== Plasma lipid profiles of obese postmenopausal breast cancer survivors before and during low-fat or low-carbohydrate weight loss ==

Women who had been treated for breast cancer and were obese and postmenopausal followed one of two weight-loss diets. The Ornish plan is very low in fat, and the South Beach plan is low in carbohydrate. Blood plasma was collected at baseline and after one and six months, and lipids were profiled by reversed-phase LC-MS in positive ion mode.

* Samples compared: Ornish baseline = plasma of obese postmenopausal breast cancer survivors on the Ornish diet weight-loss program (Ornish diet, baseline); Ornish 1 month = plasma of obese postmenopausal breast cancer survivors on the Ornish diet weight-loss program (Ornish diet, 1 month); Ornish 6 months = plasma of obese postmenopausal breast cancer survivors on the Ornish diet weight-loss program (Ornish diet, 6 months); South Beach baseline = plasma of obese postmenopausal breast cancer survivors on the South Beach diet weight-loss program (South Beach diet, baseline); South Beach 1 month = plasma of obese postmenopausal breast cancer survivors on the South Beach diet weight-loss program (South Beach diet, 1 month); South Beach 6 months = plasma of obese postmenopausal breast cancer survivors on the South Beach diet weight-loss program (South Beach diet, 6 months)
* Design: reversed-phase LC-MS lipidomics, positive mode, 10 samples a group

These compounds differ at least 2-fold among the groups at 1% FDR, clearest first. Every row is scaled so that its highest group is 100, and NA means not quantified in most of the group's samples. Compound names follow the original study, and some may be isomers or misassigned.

TG 44:2: Ornish baseline = 100, Ornish 1 month = 13, Ornish 6 months = 12, South Beach baseline = 34, South Beach 1 month = 8, South Beach 6 months = 11; TG 46:1: Ornish baseline = 100, Ornish 1 month = 20, Ornish 6 months = 17, South Beach baseline = 49, South Beach 1 month = 11, South Beach 6 months = 14; TG 42:2: Ornish baseline = 100, Ornish 1 month = 10, Ornish 6 months = 10, South Beach baseline = 34, South Beach 1 month = 9, South Beach 6 months = 12; TG 46:2: Ornish baseline = 100, Ornish 1 month = 25, Ornish 6 months = 21, South Beach baseline = 52, South Beach 1 month = 12, South Beach 6 months = 17; TG 44:1: Ornish baseline = 100, Ornish 1 month = 13, Ornish 6 months = 10, South Beach baseline = 42, South Beach 1 month = 9, South Beach 6 months = 11; TG 46:3: Ornish baseline = 100, Ornish 1 month = 29, Ornish 6 months = 29, South Beach baseline = 53, South Beach 1 month = 14, South Beach 6 months = 21; TG 42:1: Ornish baseline = 100, Ornish 1 month = 12, Ornish 6 months = 7, South Beach baseline = 38, South Beach 1 month = 8, South Beach 6 months = 11; PC 28:0: Ornish baseline = 100, Ornish 1 month = 27, Ornish 6 months = 40, South Beach baseline = 84, South Beach 1 month = 20, South Beach 6 months = 40; TG 40:1: Ornish baseline = 100, Ornish 1 month = 11, Ornish 6 months = 13, South Beach baseline = 37, South Beach 1 month = 13, South Beach 6 months = 15; PC 30:1: Ornish baseline = 100, Ornish 1 month = 37, Ornish 6 months = 37, South Beach baseline = 64, South Beach 1 month = 22, South Beach 6 months = 33; TG 48:1: Ornish baseline = 100, Ornish 1 month = 34, Ornish 6 months = 28, South Beach baseline = 77, South Beach 1 month = 21, South Beach 6 months = 25; TG 48:3: Ornish baseline = 100, Ornish 1 month = 47, Ornish 6 months = 47, South Beach baseline = 79, South Beach 1 month = 21, South Beach 6 months = 31; DG 30:1: Ornish baseline = 100, Ornish 1 month = 40, Ornish 6 months = 25, South Beach baseline = 36, South Beach 1 month = 15, South Beach 6 months = 28; TG 50:5: Ornish baseline = 100, Ornish 1 month = 41, Ornish 6 months = 44, South Beach baseline = 76, South Beach 1 month = 27, South Beach 6 months = 30; PE P-34:3: Ornish baseline = 86, Ornish 1 month = 45, Ornish 6 months = 26, South Beach baseline = 100, South Beach 1 month = 66, South Beach 6 months = 78; LPC 14:0: Ornish baseline = 100, Ornish 1 month = 48, Ornish 6 months = 53, South Beach baseline = 77, South Beach 1 month = 33, South Beach 6 months = 41; DG 32:2: Ornish baseline = 100, Ornish 1 month = 50, Ornish 6 months = 44, South Beach baseline = 93, South Beach 1 month = 27, South Beach 6 months = 26; TG 57:4: Ornish baseline = 30, Ornish 1 month = 55, Ornish 6 months = 74, South Beach baseline = 46, South Beach 1 month = 78, South Beach 6 months = 100; PC 29:0: Ornish baseline = 100, Ornish 1 month = 31, Ornish 6 months = 37, South Beach baseline = 75, South Beach 1 month = 34, South Beach 6 months = 49; DG 32:1: Ornish baseline = 100, Ornish 1 month = 51, Ornish 6 months = 40, South Beach baseline = 70, South Beach 1 month = 25, South Beach 6 months = 30; PC 34:4: Ornish baseline = 100, Ornish 1 month = 63, Ornish 6 months = 56, South Beach baseline = 97, South Beach 1 month = 36, South Beach 6 months = 43; TG 42:0: Ornish baseline = 100, Ornish 1 month = 19, Ornish 6 months = 15, South Beach baseline = 42, South Beach 1 month = 19, South Beach 6 months = 18; PC 32:2: Ornish baseline = 100, Ornish 1 month = 55, Ornish 6 months = 50, South Beach baseline = 86, South Beach 1 month = 33, South Beach 6 months = 44.
PC 28:1: Ornish baseline = 100, Ornish 1 month = 22, Ornish 6 months = 33, South Beach baseline = 50, South Beach 1 month = 22, South Beach 6 months = 29; DG 34:4: Ornish baseline = 100, Ornish 1 month = 63, Ornish 6 months = 44, South Beach baseline = 92, South Beach 1 month = 38, South Beach 6 months = 27; TG 52:7: Ornish baseline = 100, Ornish 1 month = 45, Ornish 6 months = 47, South Beach baseline = 99, South Beach 1 month = 39, South Beach 6 months = 42; PC 38:3: Ornish baseline = 100, Ornish 1 month = 46, Ornish 6 months = 65, South Beach baseline = 89, South Beach 1 month = 38, South Beach 6 months = 44; PC 32:3: Ornish baseline = 100, Ornish 1 month = 60, Ornish 6 months = 54, South Beach baseline = 77, South Beach 1 month = 41, South Beach 6 months = 50; PC 33:3: Ornish baseline = 100, Ornish 1 month = 45, Ornish 6 months = 54, South Beach baseline = 98, South Beach 1 month = 39, South Beach 6 months = 59; PC 34:5: Ornish baseline = 100, Ornish 1 month = 56, Ornish 6 months = 61, South Beach baseline = 90, South Beach 1 month = 41, South Beach 6 months = 48; PC 32:4: Ornish baseline = 100, Ornish 1 month = 45, Ornish 6 months = 44, South Beach baseline = 75, South Beach 1 month = 36, South Beach 6 months = 33; DG 30:2: Ornish baseline = 100, Ornish 1 month = 35, Ornish 6 months = 23, South Beach baseline = 39, South Beach 1 month = 21, South Beach 6 months = 19; TG 52:6: Ornish baseline = 100, Ornish 1 month = 58, Ornish 6 months = 55, South Beach baseline = 81, South Beach 1 month = 40, South Beach 6 months = 41; PE 19:2: Ornish baseline = 89, Ornish 1 month = 35, Ornish 6 months = 74, South Beach baseline = 100, South Beach 1 month = 65, South Beach 6 months = 97; PE P-36:5: Ornish baseline = 40, Ornish 1 month = 22, Ornish 6 months = 31, South Beach baseline = 100, South Beach 1 month = 44, South Beach 6 months = 69; TG 46:0: Ornish baseline = 100, Ornish 1 month = 57, Ornish 6 months = 48, South Beach baseline = 70, South Beach 1 month = 34, South Beach 6 months = 43; TG 49:1: Ornish baseline = 100, Ornish 1 month = 45, Ornish 6 months = 38, South Beach baseline = 77, South Beach 1 month = 39, South Beach 6 months = 41; TG 50:4: Ornish baseline = 100, Ornish 1 month = 64, Ornish 6 months = 63, South Beach baseline = 91, South Beach 1 month = 39, South Beach 6 months = 42; TG 49:4: Ornish baseline = 100, Ornish 1 month = 51, Ornish 6 months = 53, South Beach baseline = 94, South Beach 1 month = 37, South Beach 6 months = 42; TG 49:3: Ornish baseline = 100, Ornish 1 month = 63, Ornish 6 months = 63, South Beach baseline = 96, South Beach 1 month = 39, South Beach 6 months = 54; PC 30:2: Ornish baseline = 100, Ornish 1 month = 31, Ornish 6 months = 44, South Beach baseline = 42, South Beach 1 month = 27, South Beach 6 months = 34; TG 48:2: Ornish baseline = 100, Ornish 1 month = 56, Ornish 6 months = 51, South Beach baseline = 64, South Beach 1 month = 32, South Beach 6 months = 35; TG 49:2: Ornish baseline = 100, Ornish 1 month = 58, Ornish 6 months = 52, South Beach baseline = 78, South Beach 1 month = 39, South Beach 6 months = 46; PE 32:1: Ornish baseline = 100, Ornish 1 month = 61, Ornish 6 months = 42, South Beach baseline = 59, South Beach 1 month = 36, South Beach 6 months = 29; DG 38:1: Ornish baseline = 94, Ornish 1 month = 39, Ornish 6 months = 49, South Beach baseline = 100, South Beach 1 month = 80, South Beach 6 months = 89; PE P-34:0: Ornish baseline = 77, Ornish 1 month = 50, Ornish 6 months = 35, South Beach baseline = 100, South Beach 1 month = 85, South Beach 6 months = 88.
TG 54:9: Ornish baseline = 87, Ornish 1 month = 39, Ornish 6 months = 48, South Beach baseline = 100, South Beach 1 month = 45, South Beach 6 months = 38; DG 34:3: Ornish baseline = 100, Ornish 1 month = 76, Ornish 6 months = 65, South Beach baseline = 87, South Beach 1 month = 48, South Beach 6 months = 41; TG 49:0: Ornish baseline = 100, Ornish 1 month = 42, Ornish 6 months = 39, South Beach baseline = 70, South Beach 1 month = 33, South Beach 6 months = 38; TG 50:0: Ornish baseline = 100, Ornish 1 month = 49, Ornish 6 months = 46, South Beach baseline = 74, South Beach 1 month = 45, South Beach 6 months = 40; DG 32:3: Ornish baseline = 100, Ornish 1 month = 52, Ornish 6 months = 46, South Beach baseline = 83, South Beach 1 month = 42, South Beach 6 months = 40; DG 33:2: Ornish baseline = 100, Ornish 1 month = 59, Ornish 6 months = 45, South Beach baseline = 74, South Beach 1 month = 32, South Beach 6 months = 42; PC 42:6: Ornish baseline = 100, Ornish 1 month = 53, Ornish 6 months = 60, South Beach baseline = 74, South Beach 1 month = 43, South Beach 6 months = 50; SM 28:1: Ornish baseline = 100, Ornish 1 month = 38, Ornish 6 months = 60, South Beach baseline = 84, South Beach 1 month = 41, South Beach 6 months = 58; SM 29:1: Ornish baseline = 81, Ornish 1 month = 38, Ornish 6 months = 67, South Beach baseline = 100, South Beach 1 month = 39, South Beach 6 months = 59; TG 52:0: Ornish baseline = 100, Ornish 1 month = 45, Ornish 6 months = 42, South Beach baseline = 82, South Beach 1 month = 39, South Beach 6 months = 39; TG 56:1: Ornish baseline = 100, Ornish 1 month = 46, Ornish 6 months = 44, South Beach baseline = 85, South Beach 1 month = 40, South Beach 6 months = 53; SM 45:1: Ornish baseline = 53, Ornish 1 month = 38, Ornish 6 months = 68, South Beach baseline = 65, South Beach 1 month = 74, South Beach 6 months = 100; PC 39:7: Ornish baseline = 46, Ornish 1 month = 67, Ornish 6 months = 100, South Beach baseline = 90, South Beach 1 month = 90, South Beach 6 months = 96; PC 32:1: Ornish baseline = 100, Ornish 1 month = 58, Ornish 6 months = 50, South Beach baseline = 64, South Beach 1 month = 38, South Beach 6 months = 39; TG 53:0: Ornish baseline = 100, Ornish 1 month = 45, Ornish 6 months = 50, South Beach baseline = 71, South Beach 1 month = 40, South Beach 6 months = 53; TG 51:1: Ornish baseline = 100, Ornish 1 month = 60, Ornish 6 months = 48, South Beach baseline = 88, South Beach 1 month = 49, South Beach 6 months = 44; TG 54:0: Ornish baseline = 100, Ornish 1 month = 48, Ornish 6 months = 41, South Beach baseline = 80, South Beach 1 month = 58, South Beach 6 months = 54; PC 40:2: Ornish baseline = 80, Ornish 1 month = 45, Ornish 6 months = 67, South Beach baseline = 87, South Beach 1 month = 88, South Beach 6 months = 100; LPE 20:3: Ornish baseline = 99, Ornish 1 month = 93, Ornish 6 months = 91, South Beach baseline = 100, South Beach 1 month = 43, South Beach 6 months = 85; TG 52:1: Ornish baseline = 100, Ornish 1 month = 59, Ornish 6 months = 52, South Beach baseline = 83, South Beach 1 month = 53, South Beach 6 months = 47; TG 57:8: Ornish baseline = 49, Ornish 1 month = 52, Ornish 6 months = 62, South Beach baseline = 100, South Beach 1 month = 91, South Beach 6 months = 89.

Short triglycerides with few double bonds (about 40 to 48 carbons) and several short diacylglycerols are highest at baseline in both diet arms and fall at one and six months. These species are commonly read as markers of de novo lipogenesis from carbohydrate. The baseline levels of these lipids are higher in the Ornish arm than in the South Beach arm, so the two arms did not start from the same point.